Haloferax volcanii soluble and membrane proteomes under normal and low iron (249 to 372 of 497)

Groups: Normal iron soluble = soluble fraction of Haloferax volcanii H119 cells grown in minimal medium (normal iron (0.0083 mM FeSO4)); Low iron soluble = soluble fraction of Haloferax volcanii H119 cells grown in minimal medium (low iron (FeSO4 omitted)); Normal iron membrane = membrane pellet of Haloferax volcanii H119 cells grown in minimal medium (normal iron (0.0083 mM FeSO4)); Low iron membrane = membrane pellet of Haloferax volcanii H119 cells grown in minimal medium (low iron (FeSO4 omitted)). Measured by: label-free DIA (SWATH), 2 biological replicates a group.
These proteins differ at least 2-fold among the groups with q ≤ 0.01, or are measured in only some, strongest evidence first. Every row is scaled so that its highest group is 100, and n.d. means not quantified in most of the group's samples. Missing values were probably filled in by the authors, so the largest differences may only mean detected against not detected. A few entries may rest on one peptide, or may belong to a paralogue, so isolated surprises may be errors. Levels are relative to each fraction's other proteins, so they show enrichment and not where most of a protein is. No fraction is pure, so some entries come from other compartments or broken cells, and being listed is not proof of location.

probable NhaC-type sodium/proton antiporter (nhaC5): Normal iron soluble = 15, Low iron soluble = 7, Normal iron membrane = 100, Low iron membrane = 85; protein translocase subunit SecG (secG): Normal iron soluble = 11, Low iron soluble = 22, Normal iron membrane = 100, Low iron membrane = 84; Sec-independent protein translocase protein TatAt (tatAt): Normal iron soluble = 10, Low iron soluble = 14, Normal iron membrane = 57, Low iron membrane = 100; probable secreted glycoprotein (HVO_1095): Normal iron soluble = 9, Low iron soluble = 16, Normal iron membrane = 58, Low iron membrane = 100; DUF389 family protein (HVO_1927): Normal iron soluble = 20, Low iron soluble = 9, Normal iron membrane = 91, Low iron membrane = 100; ABC-type transport system ATP-binding protein (probable substrate phosphate/phosphonate (phnC1): Normal iron soluble = 12, Low iron soluble = 9, Normal iron membrane = 100, Low iron membrane = 52; PQQ repeat protein (HVO_2606): Normal iron soluble = 15, Low iron soluble = 12, Normal iron membrane = 87, Low iron membrane = 100; SHOCT domain-containing protein (HVO_A0406): Normal iron soluble = 13, Low iron soluble = 9, Normal iron membrane = 100, Low iron membrane = 85; Cell division protein A N-terminal domain-containing protein (HVO_2016): Normal iron soluble = 12, Low iron soluble = 14, Normal iron membrane = 62, Low iron membrane = 100; ABC-type transport system periplasmic substrate-binding protein (probable substrate maltose (malE): Normal iron soluble = 9, Low iron soluble = 16, Normal iron membrane = 83, Low iron membrane = 100; Glycosyltransferase AglE (aglE): Normal iron soluble = 8, Low iron soluble = 5, Normal iron membrane = 43, Low iron membrane = 100; magnesium transport protein CorA (corA): Normal iron soluble = 14, Low iron soluble = 11, Normal iron membrane = 94, Low iron membrane = 100; 30S ribosomal protein S19e (rps19e): Normal iron soluble = 17, Low iron soluble = 13, Normal iron membrane = 100, Low iron membrane = 47; DUF502 family protein (HVO_2020): Normal iron soluble = 15, Low iron soluble = 7, Normal iron membrane = 100, Low iron membrane = 73; ABC-type transport system ATP-binding protein (HVO_1985): Normal iron soluble = 16, Low iron soluble = 10, Normal iron membrane = 100, Low iron membrane = 55; serpin family protein (HVO_2316): Normal iron soluble = 15, Low iron soluble = 13, Normal iron membrane = 100, Low iron membrane = 94; Glycosyltransferase AglD (aglD): Normal iron soluble = 8, Low iron soluble = 8, Normal iron membrane = 100, Low iron membrane = 76; CbtA family protein (HVO_B0064): Normal iron soluble = 14, Low iron soluble = 11, Normal iron membrane = 100, Low iron membrane = 78; DUF21/CBS domain protein (HVO_0996): Normal iron soluble = 18, Low iron soluble = 13, Normal iron membrane = 77, Low iron membrane = 100.
O-acetyltransferase (homolog to galactoside O-acetyltransferase (yvoF): Normal iron soluble = 14, Low iron soluble = 14, Normal iron membrane = 62, Low iron membrane = 100; type IV pilus biogenesis complex ATPase subunit (pilB3): Normal iron soluble = 22, Low iron soluble = 13, Normal iron membrane = 100, Low iron membrane = 91; Histidine kinase (HVO_0040): Normal iron soluble = 10, Low iron soluble = 9, Normal iron membrane = 26, Low iron membrane = 100; DUF1405 family protein (HVO_2335): Normal iron soluble = 25, Low iron soluble = 10, Normal iron membrane = 93, Low iron membrane = 100; PQQ repeat protein (HVO_A0362): Normal iron soluble = 11, Low iron soluble = 11, Normal iron membrane = 100, Low iron membrane = 31; transport protein (probable substrate phosphate/sulfate) (HVO_0248): Normal iron soluble = 12, Low iron soluble = 15, Normal iron membrane = 100, Low iron membrane = 84; sodium/calcium antiporter (HVO_0715): Normal iron soluble = 15, Low iron soluble = 14, Normal iron membrane = 100, Low iron membrane = 93; HTH domain protein (HVO_0545): Normal iron soluble = 13, Low iron soluble = 11, Normal iron membrane = 100, Low iron membrane = 91; DUF7350 domain-containing protein (HVO_A0627): Normal iron soluble = 7, Low iron soluble = 11, Normal iron membrane = 51, Low iron membrane = 100; NRAMP family transport protein MntH (probable substrate manganese (mntH1): Normal iron soluble = 9, Low iron soluble = 12, Normal iron membrane = 61, Low iron membrane = 100; ABC-type transport system permease protein (probable substrate dipeptide/oligopeptide (dppC16): Normal iron soluble = 8, Low iron soluble = 8, Normal iron membrane = 100, Low iron membrane = 12; probable iron-sulfur protein (4Fe-4S) (HVO_1692): Normal iron soluble = 28, Low iron soluble = 12, Normal iron membrane = 100, Low iron membrane = 77; HtpX-like protease (htpX1): Normal iron soluble = 12, Low iron soluble = 11, Normal iron membrane = 76, Low iron membrane = 100; ABC-type transport system periplasmic substrate-binding protein (probable substrate thiamine (thiB): Normal iron soluble = 10, Low iron soluble = 11, Normal iron membrane = 73, Low iron membrane = 100; pyruvoyl-dependent arginine decarboxylase (pdaD): Normal iron soluble = 19, Low iron soluble = 100, Normal iron membrane = 11, Low iron membrane = 76; Cox cluster protein (HVO_0909): Normal iron soluble = 16, Low iron soluble = 13, Normal iron membrane = 100, Low iron membrane = 89; UspA domain protein (HVO_2337): Normal iron soluble = 38, Low iron soluble = 9, Normal iron membrane = 100, Low iron membrane = 12; ABC-type transport system permease protein (probable substrate copper (nosY): Normal iron soluble = 18, Low iron soluble = 12, Normal iron membrane = 54, Low iron membrane = 100; P-type transport ATPase (probable substrate calcium/metal cation) (HVO_0933): Normal iron soluble = 12, Low iron soluble = 14, Normal iron membrane = 100, Low iron membrane = 92.
Lipoprotein (HVO_1176): Normal iron soluble = 21, Low iron soluble = 12, Normal iron membrane = 100, Low iron membrane = 83; ABC-type transport system periplasmic substrate-binding protein (probable substrate dipeptide/oligopeptide (dppA15): Normal iron soluble = 10, Low iron soluble = 12, Normal iron membrane = 100, Low iron membrane = 16; glycerol-3-phosphate dehydrogenase subunit B (glpB1): Normal iron soluble = 24, Low iron soluble = 11, Normal iron membrane = 100, Low iron membrane = 45; ABC-type transport system periplasmic substrate-binding protein (probable substrate sugar (tsgA5): Normal iron soluble = 10, Low iron soluble = 10, Normal iron membrane = 100, Low iron membrane = 39; HAD superfamily hydrolase (HVO_2307): Normal iron soluble = 12, Low iron soluble = 24, Normal iron membrane = 68, Low iron membrane = 100; Lipoprotein (HVO_1673): Normal iron soluble = 7, Low iron soluble = 10, Normal iron membrane = 57, Low iron membrane = 100; CapB domain protein (HVO_B0153): Normal iron soluble = 10, Low iron soluble = 20, Normal iron membrane = 100, Low iron membrane = 46; ABC-type transport system periplasmic substrate-binding protein (probable substrate sugar (tsgA12): Normal iron soluble = 15, Low iron soluble = 12, Normal iron membrane = 60, Low iron membrane = 100; Lipoprotein (HVO_A0181): Normal iron soluble = 11, Low iron soluble = 10, Normal iron membrane = 70, Low iron membrane = 100; DUF307 family protein (HVO_0129): Normal iron soluble = 14, Low iron soluble = 14, Normal iron membrane = 65, Low iron membrane = 100; HTH-10 family transcription regulator (HVO_B0072): Normal iron soluble = 8, Low iron soluble = 10, Normal iron membrane = 54, Low iron membrane = 100; ABC-type transport system periplasmic substrate-binding protein (probable substrate dipeptide/oligopeptide (dppA8): Normal iron soluble = 13, Low iron soluble = 17, Normal iron membrane = 62, Low iron membrane = 100; 30S ribosomal protein S4 (rps4): Normal iron soluble = 16, Low iron soluble = 13, Normal iron membrane = 100, Low iron membrane = 45; Lipoprotein (HVO_A0620): Normal iron soluble = 10, Low iron soluble = 14, Normal iron membrane = 100, Low iron membrane = 90; Uncharacterized protein (HVO_2354): Normal iron soluble = 6, Low iron soluble = 100, Normal iron membrane = 10, Low iron membrane = 25; glycerol-3-phosphate dehydrogenase subunit C (glpC1): Normal iron soluble = 23, Low iron soluble = 12, Normal iron membrane = 100, Low iron membrane = 42; Uncharacterized protein (HVO_2267): Normal iron soluble = 15, Low iron soluble = 8, Normal iron membrane = 97, Low iron membrane = 100; Large ribosomal subunit protein uL1 (rpl1): Normal iron soluble = 18, Low iron soluble = 12, Normal iron membrane = 100, Low iron membrane = 45; 50S ribosomal protein L15e (rpl15e): Normal iron soluble = 18, Low iron soluble = 10, Normal iron membrane = 100, Low iron membrane = 35.
alpha/beta hydrolase fold protein (HVO_1591): Normal iron soluble = 25, Low iron soluble = 15, Normal iron membrane = 100, Low iron membrane = 87; 50S ribosomal protein L43e (rpl43e): Normal iron soluble = 18, Low iron soluble = 9, Normal iron membrane = 100, Low iron membrane = 56; 50S ribosomal protein L3 (rpl3): Normal iron soluble = 18, Low iron soluble = 12, Normal iron membrane = 100, Low iron membrane = 33; FkbM family methyltransferase (HVO_0865): Normal iron soluble = 25, Low iron soluble = 11, Normal iron membrane = 100, Low iron membrane = 81; CRM domain protein (HVO_1166): Normal iron soluble = 15, Low iron soluble = 11, Normal iron membrane = 100, Low iron membrane = 27; SSSF family transport protein (HVO_2324): Normal iron soluble = 13, Low iron soluble = 15, Normal iron membrane = 99, Low iron membrane = 100; tritrans,polycis-undecaprenyl-diphosphate synthase (geranylgeranyl-diphosphate specific (uppS1): Normal iron soluble = 12, Low iron soluble = 12, Normal iron membrane = 100, Low iron membrane = 40; signal peptide peptidase SppA (sppA2): Normal iron soluble = 23, Low iron soluble = 11, Normal iron membrane = 36, Low iron membrane = 100; PQQ repeat protein (HVO_B0139): Normal iron soluble = 10, Low iron soluble = 32, Normal iron membrane = 70, Low iron membrane = 100; ABC-type transport system periplasmic substrate-binding protein (HVO_A0541): Normal iron soluble = 12, Low iron soluble = 9, Normal iron membrane = 40, Low iron membrane = 100; ABC-type transport system ATP-binding protein (HVO_1443): Normal iron soluble = 13, Low iron soluble = 27, Normal iron membrane = 100, Low iron membrane = 79; 30S ribosomal protein S19 (rps19): Normal iron soluble = 23, Low iron soluble = 16, Normal iron membrane = 100, Low iron membrane = 35; Protein translocase subunit SecY (secY): Normal iron soluble = 14, Low iron soluble = 11, Normal iron membrane = 100, Low iron membrane = 85; ABC-type transport system permease protein (HVO_1441): Normal iron soluble = 16, Low iron soluble = 13, Normal iron membrane = 100, Low iron membrane = 76; IclR family transcription regulator (HVO_B0101): Normal iron soluble = 12, Low iron soluble = 12, Normal iron membrane = 100, Low iron membrane = 90; Uncharacterized protein (HVO_A0499): Normal iron soluble = 12, Low iron soluble = 13, Normal iron membrane = 89, Low iron membrane = 100; Uncharacterized protein (HVO_1130): Normal iron soluble = 18, Low iron soluble = 11, Normal iron membrane = 100, Low iron membrane = 78; Low-salt glycan biosynthesis sulfotransferase Agl7 (agl7): Normal iron soluble = 26, Low iron soluble = 14, Normal iron membrane = 100, Low iron membrane = 64; DUF5808 domain-containing protein (HVO_1894): Normal iron soluble = 11, Low iron soluble = 22, Normal iron membrane = 58, Low iron membrane = 100.
50S ribosomal protein L39e (rpl39e): Normal iron soluble = 17, Low iron soluble = 19, Normal iron membrane = 100, Low iron membrane = 55; ABC-type transport system ATP-binding protein (probable substrate dipeptide/oligopeptide (dppF11): Normal iron soluble = 10, Low iron soluble = 63, Normal iron membrane = 77, Low iron membrane = 100; Uncharacterized protein (HVO_A0619): Normal iron soluble = 11, Low iron soluble = 11, Normal iron membrane = 77, Low iron membrane = 100; ABC-type transport system ATP-binding protein (probable substrate branched-chain amino acids (livG6): Normal iron soluble = 15, Low iron soluble = 15, Normal iron membrane = 100, Low iron membrane = 86; DUF7096 domain-containing protein (HVO_1945): Normal iron soluble = 14, Low iron soluble = 10, Normal iron membrane = 95, Low iron membrane = 100; DUF8163 domain-containing protein (HVO_2170): Normal iron soluble = 13, Low iron soluble = 13, Normal iron membrane = 46, Low iron membrane = 100; Uncharacterized protein (HVO_1749): Normal iron soluble = 20, Low iron soluble = 14, Normal iron membrane = 100, Low iron membrane = 99; Aerotolerance regulator N-terminal domain-containing protein (HVO_1261): Normal iron soluble = 11, Low iron soluble = 38, Normal iron membrane = 100, Low iron membrane = 66; PHP domain protein (HVO_2228): Normal iron soluble = 35, Low iron soluble = 13, Normal iron membrane = 100, Low iron membrane = 85; arsenate reductase (glutaredoxin (arsC): Normal iron soluble = 62, Low iron soluble = 100, Normal iron membrane = 14, Low iron membrane = 58; GNAT family acetyltransferase (HVO_1972): Normal iron soluble = 15, Low iron soluble = 12, Normal iron membrane = 100, Low iron membrane = 80; CopG family transcriptional regulator (HVO_2630): Normal iron soluble = 11, Low iron soluble = 28, Normal iron membrane = 100, Low iron membrane = 79; NADH dehydrogenase-like complex subunit M (nuoM): Normal iron soluble = 20, Low iron soluble = 14, Normal iron membrane = 100, Low iron membrane = 88; 30S ribosomal protein S11 (rps11): Normal iron soluble = 21, Low iron soluble = 14, Normal iron membrane = 100, Low iron membrane = 44; ABC-type transport system ATP-binding protein (probable substrate branched-chain amino acids (livF5): Normal iron soluble = 14, Low iron soluble = 10, Normal iron membrane = 100, Low iron membrane = 40; PrsW family protein (HVO_0408): Normal iron soluble = 14, Low iron soluble = 14, Normal iron membrane = 100, Low iron membrane = 87; 50S ribosomal protein L13 (rpl13): Normal iron soluble = 16, Low iron soluble = 10, Normal iron membrane = 100, Low iron membrane = 43; ABC-type transport system permease protein (probable substrate dipeptide/oligopeptide (dppB4): Normal iron soluble = 16, Low iron soluble = 12, Normal iron membrane = 100, Low iron membrane = 22; homolog to virus structural protein HRPV1-VP3 (HVO_1432): Normal iron soluble = 17, Low iron soluble = 15, Normal iron membrane = 100, Low iron membrane = 51.
ABC-type transport system permease protein (probable substrate dipeptide/oligopeptide (dppB1): Normal iron soluble = 19, Low iron soluble = 15, Normal iron membrane = 70, Low iron membrane = 100; N-methylhydantoinase (ATP-hydrolyzing) B (hyuB2): Normal iron soluble = 16, Low iron soluble = 100, Normal iron membrane = 20, Low iron membrane = 66; Phosphoserine phosphatase (HVO_0880): Normal iron soluble = 22, Low iron soluble = 13, Normal iron membrane = 100, Low iron membrane = 34; ABC-type transport system ATP-binding protein (probable substrate dipeptide/oligopeptide (dppD11): Normal iron soluble = 15, Low iron soluble = 60, Normal iron membrane = 14, Low iron membrane = 100; probable secreted glycoprotein (HVO_2160): Normal iron soluble = 20, Low iron soluble = 13, Normal iron membrane = 100, Low iron membrane = 82; SRPBCC family protein (HVO_0500): Normal iron soluble = 13, Low iron soluble = 14, Normal iron membrane = 76, Low iron membrane = 100; 50S ribosomal protein L21e (rpl21e): Normal iron soluble = 19, Low iron soluble = 12, Normal iron membrane = 100, Low iron membrane = 54; homolog to NAD-dependent epimerase/dehydratase (HVO_0575): Normal iron soluble = 100, Low iron soluble = 35, Normal iron membrane = 29, Low iron membrane = 11; Large ribosomal subunit protein uL5 (rpl5): Normal iron soluble = 18, Low iron soluble = 13, Normal iron membrane = 100, Low iron membrane = 59; 50S ribosomal protein L29 (rpl29): Normal iron soluble = 17, Low iron soluble = 17, Normal iron membrane = 100, Low iron membrane = 62; Hsp20-type molecular chaperone (hsp20C): Normal iron soluble = 10, Low iron soluble = 98, Normal iron membrane = 42, Low iron membrane = 100; Sec-independent protein translocase protein TatAo (tatAo): Normal iron soluble = 13, Low iron soluble = 15, Normal iron membrane = 63, Low iron membrane = 100; Hsp20-type molecular chaperone (hsp20A): Normal iron soluble = 19, Low iron soluble = 17, Normal iron membrane = 82, Low iron membrane = 100; PQQ repeat protein (HVO_2607): Normal iron soluble = 21, Low iron soluble = 13, Normal iron membrane = 100, Low iron membrane = 98; Tat pathway signal protein (HVO_2651): Normal iron soluble = 11, Low iron soluble = 12, Normal iron membrane = 67, Low iron membrane = 100; sensor box histidine kinase (HVO_0621): Normal iron soluble = 18, Low iron soluble = 13, Normal iron membrane = 100, Low iron membrane = 57; ABC-type transport system periplasmic substrate-binding protein (HVO_A0557): Normal iron soluble = 15, Low iron soluble = 11, Normal iron membrane = 14, Low iron membrane = 100; F420-dependent NADP oxidoreductase family protein (HVO_A0605): Normal iron soluble = 100, Low iron soluble = 51, Normal iron membrane = 30, Low iron membrane = 13; 50S ribosomal protein L4 (rpl4): Normal iron soluble = 22, Low iron soluble = 15, Normal iron membrane = 100, Low iron membrane = 46.
HD family hydrolase (HVO_2482): Normal iron soluble = 14, Low iron soluble = 23, Normal iron membrane = 100, Low iron membrane = 100; 30S ribosomal protein S9 (rps9): Normal iron soluble = 27, Low iron soluble = 17, Normal iron membrane = 100, Low iron membrane = 51; 50S ribosomal protein L18e (rpl18e): Normal iron soluble = 30, Low iron soluble = 11, Normal iron membrane = 100, Low iron membrane = 46; DUF4129 domain protein (HVO_0635): Normal iron soluble = 24, Low iron soluble = 17, Normal iron membrane = 100, Low iron membrane = 98; DUF3830 domain protein (HVO_B0305): Normal iron soluble = 15, Low iron soluble = 100, Normal iron membrane = 11, Low iron membrane = 34; 30S ribosomal protein S8 (rps8): Normal iron soluble = 20, Low iron soluble = 14, Normal iron membrane = 100, Low iron membrane = 59; DoxX domain protein (HVO_2027): Normal iron soluble = 20, Low iron soluble = 11, Normal iron membrane = 100, Low iron membrane = 81; 50S ribosomal protein L24e (rpl24e): Normal iron soluble = 23, Low iron soluble = 13, Normal iron membrane = 100, Low iron membrane = 50; 50S ribosomal protein L32e (rpl32e): Normal iron soluble = 19, Low iron soluble = 14, Normal iron membrane = 100, Low iron membrane = 63; ABC-type transport system ATP-binding protein (probable substrate macrolides) (HVO_2083): Normal iron soluble = 20, Low iron soluble = 17, Normal iron membrane = 100, Low iron membrane = 79.